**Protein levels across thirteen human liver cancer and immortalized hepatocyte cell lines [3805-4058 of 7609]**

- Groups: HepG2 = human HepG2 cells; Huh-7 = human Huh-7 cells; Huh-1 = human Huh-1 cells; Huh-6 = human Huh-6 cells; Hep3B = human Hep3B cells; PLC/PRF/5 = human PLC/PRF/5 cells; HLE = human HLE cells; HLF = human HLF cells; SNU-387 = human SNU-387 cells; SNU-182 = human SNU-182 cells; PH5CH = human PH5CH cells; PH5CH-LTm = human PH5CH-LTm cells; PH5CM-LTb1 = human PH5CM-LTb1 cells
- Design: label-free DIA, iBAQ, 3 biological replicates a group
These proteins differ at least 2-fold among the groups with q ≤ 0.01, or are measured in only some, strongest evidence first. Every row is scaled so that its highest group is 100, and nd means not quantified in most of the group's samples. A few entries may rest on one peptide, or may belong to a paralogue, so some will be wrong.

gene name	protein	HepG2	Huh-7	Huh-1	Huh-6	Hep3B	PLC/PRF/5	HLE	HLF	SNU-387	SNU-182	PH5CH	PH5CH-LTm	PH5CM-LTb1
GNL2	Nucleolar GTP-binding protein 2	59	39	53	100	36	45	74	66	28	48	51	46	51
GFM1	Elongation factor G, mitochondrial	86	58	100	87	73	89	21	40	55	57	89	90	86
OFD1	Centriole and centriolar satellite protein OFD1	54	69	100	69	30	77	63	54	54	15	32	41	54
BMS1	Ribosome biogenesis protein BMS1 homolog	100	35	55	74	34	53	62	77	23	56	53	49	59
LRP12	Low-density lipoprotein receptor-related protein 12	nd	nd	nd	nd	nd	nd	nd	nd	nd	3	100	nd	nd
GCC1	GRIP and coiled-coil domain-containing protein 1	42	37	36	44	52	53	17	12	100	56	55	72	67
DGKH	Diacylglycerol kinase eta	nd	nd	3	nd	13	nd	40	100	3	33	55	17	nd
YTHDF3	YTH domain-containing family protein 3	27	61	27	45	38	35	40	31	34	47	61	88	100
ATG2B	Autophagy-related protein 2 homolog B	28	40	21	15	18	58	46	29	86	100	59	51	55
E2F3	Transcription factor E2F3	60	5	20	16	65	30	19	27	27	52	78	100	84
YBX2	Y-box-binding protein 2	nd	nd	3	100	nd	6	nd	nd	nd	23	nd	nd	nd
KIF18B	Kinesin-like protein KIF18B	13	52	45	50	62	32	40	65	53	9	62	77	100
CCDC106	Coiled-coil domain-containing protein 106	39	26	77	46	45	25	34	46	29	22	55	100	93
MAF1	Repressor of RNA polymerase III transcription MAF1 homolog	57	nd	24	nd	46	13	19	16	nd	30	29	100	85
COASY	Bifunctional coenzyme A synthase	87	66	50	55	80	100	23	38	75	35	42	44	49
PPCDC	Phosphopantothenoylcysteine decarboxylase	16	18	56	70	54	36	100	92	5	36	36	19	19
ARAF	Serine/threonine-protein kinase A-Raf	25	44	60	26	50	75	48	38	100	46	69	70	58
SYP	Synaptophysin	nd	24	16	nd	25	100	64	70	51	nd	47	74	72
UBE2J2	Ubiquitin-conjugating enzyme E2 J2	12	15	nd	100	6	24	45	32	7	6	16	nd	nd
STX7	Syntaxin-7	20	47	21	13	41	32	59	24	100	21	24	31	24
PKN2	Serine/threonine-protein kinase N2	53	57	71	39	33	80	94	88	100	67	60	78	79
DENND11	DENN domain-containing protein 11	10	11	10	11	32	8	14	16	100	nd	4	27	3
NOSTRIN	Nostrin	10	100	27	41	76	20	nd	nd	nd	nd	21	32	nd
RABGAP1L	Rab GTPase-activating protein 1-like	48	29	36	25	56	100	53	70	58	16	49	44	26
RASSF8	Ras association domain-containing protein 8	nd	72	nd	11	31	nd	96	100	81	60	55	26	22
POP7	Ribonuclease P protein subunit p20	43	35	63	54	43	100	29	31	32	28	42	47	51
SLC35F2	Solute carrier family 35 member F2	8	nd	nd	37	nd	7	100	81	12	22	43	19	47
MAP4K4	Mitogen-activated protein kinase kinase kinase kinase 4	32	27	8	100	35	7	7	10	18	16	12	17	17
GPKOW	G-patch domain and KOW motifs-containing protein	47	100	75	53	53	67	83	87	54	35	80	66	74
RABEPK	Rab9 effector protein with kelch motifs	100	46	72	68	31	50	63	54	27	47	48	43	33
PICK1	PRKCA-binding protein	12	33	nd	100	87	20	24	34	nd	25	10	6	13
MAPK9	Mitogen-activated protein kinase 9	47	44	21	35	37	24	31	48	96	100	37	45	44
ZHX1	Zinc fingers and homeoboxes protein 1	16	90	100	9	77	26	22	28	15	48	73	69	78
NUDT8	Mitochondrial coenzyme A diphosphatase NUDT8	100	25	42	50	25	37	11	8	59	13	7	nd	5
SLC7A11	Cystine/glutamate transporter	23	10	100	4	nd	5	nd	nd	nd	nd	nd	nd	nd
METTL2A	tRNA N(3)-cytidine methyltransferase METTL2A	38	25	70	85	63	100	74	81	36	29	59	67	70
SGK3	Serine/threonine-protein kinase Sgk3	40	100	84	27	35	46	16	12	nd	26	14	30	39
TMUB1	Transmembrane and ubiquitin-like domain-containing protein 1	14	44	36	30	43	92	25	15	100	27	41	33	30
DOHH	Deoxyhypusine hydroxylase	14	42	24	14	100	9	74	22	41	23	68	46	51
SPCS1	Signal peptidase complex subunit 1	65	67	43	66	61	100	67	67	54	32	43	21	17
TANGO6	Transport and Golgi organization protein 6 homolog	61	22	53	21	35	30	94	100	15	43	66	51	63
COMMD8	COMM domain-containing protein 8	4	44	12	17	68	19	100	25	67	38	60	57	40
SLC30A7	Zinc transporter 7	55	34	54	41	27	52	31	40	100	52	24	29	30
SDC4	Syndecan-4	63	100	36	27	50	33	30	43	78	21	20	19	29
CCDC22	Coiled-coil domain-containing protein 22	47	48	50	58	28	53	62	56	100	51	70	69	72
GTF2I	General transcription factor II-I	57	79	92	49	100	69	40	30	52	68	78	69	54
NOL6	Nucleolar protein 6	83	48	100	92	46	83	66	68	29	68	44	41	46
PPIF	Peptidyl-prolyl cis-trans isomerase F, mitochondrial	100	11	64	61	28	16	9	11	27	41	40	43	20
FOXO1	Forkhead box protein O1	32	100	21	31	50	41	nd	nd	nd	70	23	9	22
DYNC1LI1	Cytoplasmic dynein 1 light intermediate chain 1	39	73	61	40	45	56	56	48	100	45	40	34	33
ADAP1	Arf-GAP with dual PH domain-containing protein 1	100	nd	nd	66	55	nd	6	nd	nd	nd	nd	nd	nd
NRDE2	Nuclear exosome regulator NRDE2	83	48	70	55	54	64	21	44	11	100	51	7	17
BCLAF3	BCLAF1 and THRAP3 family member 3	nd	nd	nd	nd	3	8	2	nd	100	59	nd	nd	nd
NMES1	Normal mucosa of esophagus-specific gene 1 protein	nd	nd	nd	nd	4	12	100	33	3	nd	6	nd	nd
FYTTD1	UAP56-interacting factor	22	33	40	19	21	49	36	33	89	93	74	84	100
PAWR	PRKC apoptosis WT1 regulator protein	42	90	55	54	39	42	50	44	34	87	88	74	100
AP3M2	AP-3 complex subunit mu-2	36	50	25	7	30	44	49	45	100	16	18	7	9
SHROOM3	Protein Shroom3	nd	15	56	8	33	17	nd	nd	nd	61	96	37	100
TOR1AIP1	Torsin-1A-interacting protein 1	59	61	31	42	83	48	55	75	75	35	84	100	92
ACTR1A	Alpha-centractin	32	45	49	42	45	56	96	81	100	57	62	51	50
SETMAR	Histone-lysine N-methyltransferase SETMAR	50	50	41	51	100	10	38	28	nd	63	45	39	31
PLEKHA1	Pleckstrin homology domain-containing family A member 1	18	32	34	33	18	100	28	34	26	33	22	19	31
MT-ATP8	ATP synthase F(0) complex subunit 8	83	38	100	46	18	66	14	47	nd	36	12	7	nd
RPN2	Dolichyl-diphosphooligosaccharide--protein glycosyltransferase subunit 2	90	81	51	76	65	100	33	47	85	61	30	28	28
KTN1	Kinectin	65	99	76	41	36	43	54	59	70	100	69	86	86
CD40	Tumor necrosis factor receptor superfamily member 5	9	nd	18	nd	5	100	18	45	27	nd	11	33	27
AGAP3	Arf-GAP with GTPase, ANK repeat and PH domain-containing protein 3	42	40	32	54	31	21	34	46	69	100	51	65	69
DIS3	Exosome complex exonuclease RRP44	73	100	64	71	24	97	33	59	53	91	84	92	96
SDHAF2	Succinate dehydrogenase assembly factor 2, mitochondrial	38	34	54	20	91	31	16	41	7	100	36	47	13
LGSN	Lengsin	42	30	89	23	21	86	10	26	100	nd	24	nd	nd
COMMD1	COMM domain-containing protein 1	30	58	11	90	29	55	54	77	100	57	40	24	18
TWSG1	Twisted gastrulation protein homolog 1	nd	nd	nd	nd	nd	42	100	67	88	46	55	16	21
B4GALT7	Beta-1,4-galactosyltransferase 7	42	78	22	100	32	34	38	29	51	82	31	35	28
TIMM21	Mitochondrial import inner membrane translocase subunit Tim21	89	36	60	85	54	66	77	100	24	56	69	79	65
MTFP1	Mitochondrial fission process protein 1	60	41	69	78	52	100	50	55	20	11	58	72	75
COA4	Cytochrome c oxidase assembly factor 4 homolog, mitochondrial	21	29	21	6	33	6	100	20	82	32	45	44	39
CHPF	Chondroitin sulfate synthase 2	82	37	nd	51	28	47	nd	11	100	71	28	nd	21
SNX3	Sorting nexin-3	23	41	28	36	31	45	58	43	100	38	39	48	42
TAOK2	Serine/threonine-protein kinase TAO2	46	41	33	32	20	26	100	52	72	88	49	86	68
RPN1	Dolichyl-diphosphooligosaccharide--protein glycosyltransferase subunit 1	83	100	47	82	78	91	35	40	95	61	41	44	44
LIN7C	Protein lin-7 homolog C	36	63	58	71	46	18	57	41	84	100	84	90	68
IRAK1	Interleukin-1 receptor-associated kinase 1	42	22	79	43	15	80	99	100	64	74	47	60	66
ADGRG1	Adhesion G-protein coupled receptor G1	25	nd	nd	24	7	nd	33	15	100	3	nd	nd	nd
GOLGA5	Golgin subfamily A member 5	38	38	26	25	18	73	21	15	100	59	27	24	28
PMM2	Phosphomannomutase 2	78	50	39	59	39	100	31	39	56	35	42	59	55
WDR11	WD repeat-containing protein 11	52	46	88	49	49	76	50	43	56	100	46	31	30
SEC16A	Protein transport protein Sec16A	48	100	68	49	52	59	36	32	41	50	48	56	52
TTI2	TELO2-interacting protein 2	51	49	39	39	79	41	71	74	35	33	74	87	100
TUBB	Tubulin beta chain	34	37	43	33	66	40	66	57	100	50	54	73	62
STAM2	Signal transducing adapter molecule 2	20	36	17	19	30	26	53	24	100	19	33	46	47
MYO9A	Unconventional myosin-IXa	43	34	nd	74	5	100	50	39	44	52	61	58	64
SDHAF1	Succinate dehydrogenase assembly factor 1, mitochondrial	76	13	74	31	40	50	7	8	7	100	9	7	16
ATAD3A	ATPase family AAA domain-containing protein 3A	46	49	32	100	33	48	39	34	52	39	34	39	47
EXOC6B	Exocyst complex component 6B	50	62	19	36	37	32	58	33	100	90	32	32	26
GPX2	Glutathione peroxidase 2	100	nd	72	32	nd	21	nd	nd	nd	nd	nd	nd	nd
RNF216	E3 ubiquitin-protein ligase RNF216	27	9	14	25	53	12	72	71	50	nd	86	100	51
ESD	S-formylglutathione hydrolase	56	41	45	31	25	34	100	78	38	64	29	28	25
OGFOD1	Prolyl 3-hydroxylase OGFOD1	82	59	89	70	34	46	100	79	39	29	55	38	41
STX16	Syntaxin-16	32	19	30	20	28	35	29	21	50	100	34	25	31
UBE2Z	Ubiquitin-conjugating enzyme E2 Z	35	31	49	58	25	60	100	83	80	42	55	70	56
APPL2	DCC-interacting protein 13-beta	27	39	38	29	23	65	60	59	82	100	43	29	25
FIGN	Fidgetin	43	100	30	29	54	12	15	16	10	44	nd	nd	11
TMEM165	Putative divalent cation/proton antiporter TMEM165	39	41	26	43	49	40	47	51	100	49	48	65	61
STIM1	Stromal interaction molecule 1	100	39	69	46	69	77	68	66	87	57	39	47	36
TTC21B	Tetratricopeptide repeat protein 21B	43	51	30	16	100	32	77	80	84	50	36	6	9
METTL16	RNA N(6)-adenosine-methyltransferase METTL16	72	76	100	100	88	61	50	76	46	20	84	82	99
UBE2C	Ubiquitin-conjugating enzyme E2 C	17	76	68	nd	56	43	82	82	62	38	84	94	100
MAP4K2	Mitogen-activated protein kinase kinase kinase kinase 2	16	24	21	32	74	63	57	100	36	49	36	19	32
ZBTB11	Zinc finger and BTB domain-containing protein 11	25	65	86	27	39	14	49	48	32	25	63	100	54
MFSD10	Major facilitator superfamily domain-containing protein 10	31	86	13	38	95	68	50	73	100	35	54	42	40
RDH13	Retinol dehydrogenase 13	97	40	100	63	95	60	33	33	50	98	36	42	39
CMC4	Cx9C motif-containing protein 4	58	37	91	25	26	100	24	48	41	28	7	nd	nd
GRN	Progranulin	43	33	32	23	42	100	37	38	35	35	35	24	25
PFAS	Phosphoribosylformylglycinamidine synthase	66	59	91	59	43	60	68	82	32	35	89	90	100
COX6C	Cytochrome c oxidase subunit 6C	100	75	74	79	60	98	44	36	43	82	62	35	24
ABHD10	Palmitoyl-protein thioesterase ABHD10, mitochondrial	84	64	57	44	67	43	32	32	46	100	32	25	38
BLMH	Bleomycin hydrolase	46	100	62	72	62	53	44	45	31	46	44	41	46
CRTC1	CREB-regulated transcription coactivator 1	50	65	28	22	71	20	54	40	100	46	78	68	81
DPAGT1	UDP-N-acetylglucosamine--dolichyl-phosphate N-acetylglucosaminephosphotransferase	37	24	37	27	18	100	24	46	24	10	nd	nd	nd
GTF2H5	General transcription factor IIH subunit 5	10	17	nd	nd	77	8	100	10	49	15	64	85	85
CEP250	Centrosome-associated protein CEP250	27	30	18	19	11	15	99	100	26	20	52	24	14
BCL2L1	Bcl-2-like protein 1	70	89	37	100	67	32	30	29	51	41	61	83	93
IAH1	Isoamyl acetate-hydrolyzing esterase 1 homolog	22	18	38	nd	18	57	13	42	70	100	32	27	25
NOC3L	Nucleolar complex protein 3 homolog	73	67	88	73	49	75	100	95	25	53	64	67	75
AP1S1	AP-1 complex subunit sigma-1A	79	100	84	40	61	66	47	56	34	25	66	69	66
OGDH	2-oxoglutarate dehydrogenase complex component E1	55	23	75	56	54	57	34	57	100	92	61	51	40
CNDP2	Cytosolic non-specific dipeptidase	91	58	36	94	66	85	88	100	69	61	58	58	52
OXNAD1	Oxidoreductase NAD-binding domain-containing protein 1	100	62	40	53	77	24	24	16	52	83	37	28	42
MSH6	DNA mismatch repair protein Msh6	62	39	65	79	54	98	100	100	43	93	70	94	97
KXD1	KxDL motif-containing protein 1	10	33	31	54	39	33	67	69	71	34	82	100	89
EEIG2	EEIG family member 2	nd	nd	nd	nd	nd	100	7	13	16	nd	nd	nd	nd
RPLP2	Large ribosomal subunit protein P2	23	41	34	25	36	13	51	30	61	34	64	99	100
C6orf120	UPF0669 protein C6orf120	49	59	39	33	47	100	63	69	57	25	28	34	22
PTGR2	Prostaglandin reductase 2	14	100	26	29	79	21	34	27	28	21	28	26	19
ZNF93	Zinc finger protein 93	nd	100	25	41	28	nd	15	nd	nd	2	nd	nd	nd
RRP15	RRP15-like protein	50	46	58	45	51	43	47	50	32	36	87	91	100
PLCB1	1-phosphatidylinositol 4,5-bisphosphate phosphodiesterase beta-1	100	60	24	68	80	34	16	54	9	19	12	11	13
ZNF451	E3 SUMO-protein ligase ZNF451	36	23	49	80	71	33	39	38	62	100	27	46	10
F13A1	Coagulation factor XIII A chain	28	51	17	18	41	nd	22	17	100	47	32	75	97
CYP1A1	Cytochrome P450 1A1	100	9	nd	nd	88	nd	nd	nd	nd	nd	nd	nd	nd
PAFAH2	Platelet-activating factor acetylhydrolase 2, cytoplasmic	73	43	18	100	68	60	70	71	40	57	19	nd	14
GIPC2	PDZ domain-containing protein GIPC2	100	10	13	24	23	nd	nd	nd	nd	nd	nd	nd	nd
TMEM50B	Transmembrane protein 50B	48	31	23	12	22	100	33	74	28	31	34	37	52
PAAF1	Proteasomal ATPase-associated factor 1	80	38	30	66	33	52	64	42	83	100	23	32	33
RBMXL1	RNA binding motif protein, X-linked-like-1	51	23	92	39	34	100	68	60	72	28	32	34	28
SUMO2	Small ubiquitin-related modifier 2	34	62	27	24	73	35	47	42	100	62	67	91	84
SAPCD2	Suppressor APC domain-containing protein 2	29	100	17	59	26	nd	4	10	12	12	5	26	51
HMG20A	High mobility group protein 20A	34	41	39	44	41	28	19	24	32	100	47	23	31
SLC35E1	Solute carrier family 35 member E1	56	64	40	26	66	74	36	35	100	45	62	85	75
RAPGEF6	Rap guanine nucleotide exchange factor 6	51	28	45	17	47	39	100	83	33	49	52	8	27
SLU7	Pre-mRNA-splicing factor SLU7	44	49	49	47	50	24	43	35	56	54	57	93	100
ALDOA	Fructose-bisphosphate aldolase A	45	46	45	32	44	50	51	61	100	75	56	64	60
ACTR2	Actin-related protein 2	42	47	47	45	59	37	36	40	100	74	44	40	39
KANK4	KN motif and ankyrin repeat domain-containing protein 4	98	100	nd	6	19	nd	nd	nd	nd	nd	nd	nd	nd
SGK2	Serine/threonine-protein kinase Sgk2	16	nd	100	nd	98	20	45	5	nd	nd	nd	nd	nd
NCAPD3	Condensin-2 complex subunit D3	20	58	60	64	33	42	75	100	69	43	73	54	56
TRIM47	E3 ubiquitin-protein ligase TRIM47	92	5	35	15	36	13	91	11	100	13	25	24	30
CDK17	Cyclin-dependent kinase 17	31	88	18	24	49	31	58	54	55	57	82	88	100
MRPS2	Small ribosomal subunit protein uS2m	70	36	49	60	33	39	34	38	40	41	58	89	100
NOSIP	Nitric oxide synthase-interacting protein	67	73	100	42	93	39	75	72	42	46	74	80	74
USP22	Ubiquitin carboxyl-terminal hydrolase 22	12	24	41	23	10	19	21	36	3	100	6	7	11
KLHL7	Kelch-like protein 7	15	49	33	54	47	17	100	68	49	43	64	57	49
IFIT2	Interferon-induced protein with tetratricopeptide repeats 2	nd	nd	3	5	nd	nd	nd	14	100	nd	5	nd	4
ARL8A	ADP-ribosylation factor-like protein 8A	30	42	49	60	40	70	24	33	37	100	41	40	44
PLD2	Phospholipase D2	33	53	100	82	68	47	17	23	37	24	70	54	88
SLC7A2	Cationic amino acid transporter 2	40	100	nd	20	28	14	8	nd	nd	nd	7	6	nd
PHF2	Lysine-specific demethylase PHF2	28	15	33	18	50	7	12	25	100	43	45	43	49
FGD6	FYVE, RhoGEF and PH domain-containing protein 6	11	27	27	74	58	35	80	100	19	50	64	55	93
CARM1	Histone-arginine methyltransferase CARM1	76	39	73	54	48	44	37	35	66	63	67	100	100
IL17RA	Interleukin-17 receptor A	24	66	16	100	43	49	37	39	65	37	67	83	66
CEP72	Centrosomal protein of 72 kDa	nd	4	100	15	nd	35	5	nd	nd	nd	6	nd	nd
GSTCD	Glutathione S-transferase C-terminal domain-containing protein	47	45	43	43	60	100	32	29	14	80	41	31	15
ADAM15	Disintegrin and metalloproteinase domain-containing protein 15	6	1	40	12	nd	10	34	8	100	5	34	6	13
RHBDD2	Rhomboid domain-containing protein 2	43	44	65	53	42	44	10	17	100	62	49	50	nd
STT3A	Dolichyl-diphosphooligosaccharide--protein glycosyltransferase subunit STT3A	95	71	65	63	73	100	48	50	66	64	33	36	31
AHR	Aryl hydrocarbon receptor	39	29	65	37	81	66	13	29	100	43	51	28	23
KIF22	Kinesin-like protein KIF22	55	62	41	55	86	37	59	64	40	31	95	99	100
ATP6V1B2	V-type proton ATPase subunit B, brain isoform	76	98	26	40	45	75	71	45	69	32	67	96	100
SAMD4B	Protein Smaug homolog 2	15	36	30	34	26	38	86	64	76	100	49	8	8
LIMD1	LIM domain-containing protein 1	20	39	48	41	24	55	100	59	33	21	39	38	40
SLBP	Histone RNA hairpin-binding protein	43	65	31	51	58	26	100	84	16	19	64	44	20
FAM234A	Protein FAM234A	65	100	12	54	52	26	65	78	44	22	49	64	37
UBQLN1	Ubiquilin-1	21	41	28	24	48	15	46	23	100	31	64	62	61
EPG5	Ectopic P granules protein 5 homolog	7	12	12	19	20	19	100	78	33	11	25	15	38
DYRK1A	Dual specificity tyrosine-phosphorylation-regulated kinase 1A	38	37	52	75	93	100	42	82	29	68	74	15	20
WDR73	Integrator complex assembly factor WDR73	39	43	60	100	32	26	70	69	19	47	27	14	14
RAP2C	Ras-related protein Rap-2c	71	47	45	63	76	31	39	38	100	73	53	61	51
USP15	Ubiquitin carboxyl-terminal hydrolase 15	30	41	100	59	33	74	88	57	31	34	33	38	34
DCTD	Deoxycytidylate deaminase	59	17	39	62	41	18	81	100	31	20	50	35	27
CRAT	Carnitine O-acetyltransferase	88	38	92	22	36	67	4	18	100	32	51	46	44
LRRC40	Leucine-rich repeat-containing protein 40	34	62	47	48	47	100	86	69	82	53	41	49	48
ARHGAP23	Rho GTPase-activating protein 23	nd	nd	nd	nd	nd	2	6	61	9	36	76	83	100
PIGS	GPI-anchor transamidase component PIGS	58	48	29	36	51	100	46	69	66	64	41	20	21
VRK3	Serine/threonine-protein kinase VRK3	34	90	100	52	79	100	42	21	27	51	43	39	36
GPATCH4	G patch domain-containing protein 4	39	50	100	47	48	45	64	69	13	13	41	32	35
C6orf89	Bombesin receptor-activated protein C6orf89	37	39	50	45	27	10	77	38	100	36	85	88	67
RAB3GAP2	Rab3 GTPase-activating protein non-catalytic subunit	48	70	44	46	91	81	25	38	80	100	53	68	69
HAL	Histidine ammonia-lyase	3	7	nd	3	7	100	5	6	8	nd	nd	nd	9
WDR1	WD repeat-containing protein 1	43	79	30	43	63	85	69	100	61	59	59	42	44
AVL9	Late secretory pathway protein AVL9 homolog	42	20	41	50	78	100	24	39	35	52	38	35	27
RHOT1	Mitochondrial Rho GTPase 1	82	47	54	64	34	51	53	44	97	100	52	39	38
LRRC41	Leucine-rich repeat-containing protein 41	74	30	25	55	14	60	38	18	42	100	20	20	11
RETSAT	All-trans-retinol 13,14-reductase	79	18	21	29	28	100	21	28	27	18	12	13	26
BCL2L13	Bcl-2-like protein 13	19	100	33	57	35	35	21	38	43	59	32	24	25
H4C1	Histone H4	59	57	54	45	52	36	48	49	98	35	82	100	96
OAS1	2'-5'-oligoadenylate synthase 1	nd	nd	55	nd	nd	100	nd	nd	nd	nd	nd	5	6
GSK3B	Glycogen synthase kinase-3 beta	35	50	41	43	82	44	50	56	51	63	80	93	100
TNFRSF10A	Tumor necrosis factor receptor superfamily member 10A	6	20	47	nd	2	47	100	82	19	nd	39	16	22
NDUFA9	NADH dehydrogenase [ubiquinone] 1 alpha subcomplex subunit 9, mitochondrial	100	33	54	44	48	41	42	35	45	28	36	30	31
EXOSC9	Exosome complex component RRP45	66	56	68	47	63	39	70	54	29	57	79	99	100
CYB5R1	NADH-cytochrome b5 reductase 1	40	35	34	27	62	100	26	41	45	30	49	48	48
SAV1	Protein salvador homolog 1	nd	nd	11	11	nd	3	nd	nd	30	71	100	65	86
RFX1	MHC class II regulatory factor RFX1	36	62	51	53	65	24	45	46	43	43	76	100	79
RNF114	E3 ubiquitin-protein ligase RNF114	69	64	68	100	42	35	75	81	30	48	40	51	44
RRN3	RNA polymerase I-specific transcription initiation factor RRN3	35	20	19	25	20	12	30	37	20	38	60	100	71
MRPL42	Large ribosomal subunit protein mL42	100	51	85	70	44	58	23	46	24	29	47	9	24
TSEN15	tRNA-splicing endonuclease subunit Sen15	46	15	49	67	57	47	92	100	19	35	30	34	63
CRIPT	Cysteine-rich PDZ-binding protein	83	31	54	63	58	53	61	63	26	100	68	31	27
MINK1	Misshapen-like kinase 1	36	54	58	54	44	39	52	58	77	18	66	84	100
RIMOC1	RAB7A-interacting MON1-CCZ1 complex subunit 1	33	63	31	45	40	41	25	31	42	100	36	37	46
KDM2B	Lysine-specific demethylase 2B	44	48	82	80	33	21	86	100	96	61	87	nd	5
COIL	Coilin	48	63	87	64	100	64	76	93	28	33	46	36	33
IRS1	Insulin receptor substrate 1	44	32	39	nd	53	17	39	57	89	100	37	51	45
ZNF217	Zinc finger protein 217	76	58	92	100	30	40	85	69	19	29	88	89	83
PIK3C2A	Phosphatidylinositol 4-phosphate 3-kinase C2 domain-containing subunit alpha	37	31	50	100	48	61	31	30	29	43	50	38	45
BAZ2A	Bromodomain adjacent to zinc finger domain protein 2A	47	78	89	100	45	73	53	72	20	37	54	54	64
TENT5A	Terminal nucleotidyltransferase 5A	7	18	nd	42	nd	100	nd	nd	nd	nd	nd	nd	nd
ASXL1	Polycomb group protein ASXL1	48	37	26	64	51	9	75	100	nd	16	44	51	28
CD46	Membrane cofactor protein	76	89	93	37	55	100	22	47	54	34	19	7	20
NAA20	N-alpha-acetyltransferase 20	71	74	61	64	61	100	60	73	42	71	69	20	21
DGUOK	Deoxyguanosine kinase, mitochondrial	100	91	54	51	95	99	70	67	36	99	19	nd	nd
NDUFC2	NADH dehydrogenase [ubiquinone] 1 subunit C2	100	49	60	42	40	45	38	31	61	51	29	29	16
GPR180	Integral membrane protein GPR180	nd	9	38	14	nd	100	6	24	92	40	15	20	18
TFCP2	Alpha-globin transcription factor CP2	65	96	35	100	20	50	84	72	38	19	34	26	23
FABP5	Fatty acid-binding protein 5	32	87	36	14	37	67	100	31	42	17	31	52	28
SWAP70	Switch-associated protein 70	27	38	55	50	57	80	65	100	69	42	79	77	91
ABCC4	ATP-binding cassette sub-family C member 4	17	17	13	16	12	62	22	62	100	22	30	22	18
CETN2	Centrin-2	38	83	42	58	70	15	89	72	100	61	92	83	63
SHFL	Shiftless antiviral inhibitor of ribosomal frameshifting protein	47	35	20	nd	37	100	19	22	54	nd	23	53	52
EXOG	Nuclease EXOG, mitochondrial	84	89	63	100	59	37	74	53	12	77	15	15	18
EPC1	Enhancer of polycomb homolog 1	37	51	64	46	57	21	25	24	38	21	85	100	85
NSMCE2	E3 SUMO-protein ligase NSE2	42	30	29	38	45	23	35	33	25	35	88	100	92
HSDL1	Inactive hydroxysteroid dehydrogenase-like protein 1	100	55	23	38	14	17	15	37	18	55	42	42	37
CARD16	Caspase recruitment domain-containing protein 16	nd	nd	nd	nd	nd	nd	nd	nd	100	23	7	22	27
CCDC124	Coiled-coil domain-containing protein 124	29	70	45	56	52	67	71	56	76	55	99	100	90
DNAJC10	DnaJ homolog subfamily C member 10	78	44	22	58	61	100	45	52	60	72	43	33	40
GALNT2	Polypeptide N-acetylgalactosaminyltransferase 2	33	31	25	32	31	77	60	100	70	70	42	47	36
TARBP1	tRNA (guanosine(18)-2'-O)-methyltransferase TARBP1	19	9	29	18	29	100	9	17	19	12	24	31	25
MBD1	Methyl-CpG-binding domain protein 1	16	13	5	28	16	6	11	11	31	100	14	11	10
GTF3C2	General transcription factor 3C polypeptide 2	83	39	61	100	47	64	51	50	30	57	49	57	54
HEATR1	HEAT repeat-containing protein 1	100	47	84	83	46	83	87	90	30	55	57	71	79
KANK1	KN motif and ankyrin repeat domain-containing protein 1	100	65	39	85	66	37	10	nd	28	59	18	12	26
RCC2	Protein RCC2	65	57	60	100	87	57	61	57	38	91	65	73	77
SFR1	Swi5-dependent recombination DNA repair protein 1 homolog	16	22	36	100	6	43	28	49	15	8	18	nd	nd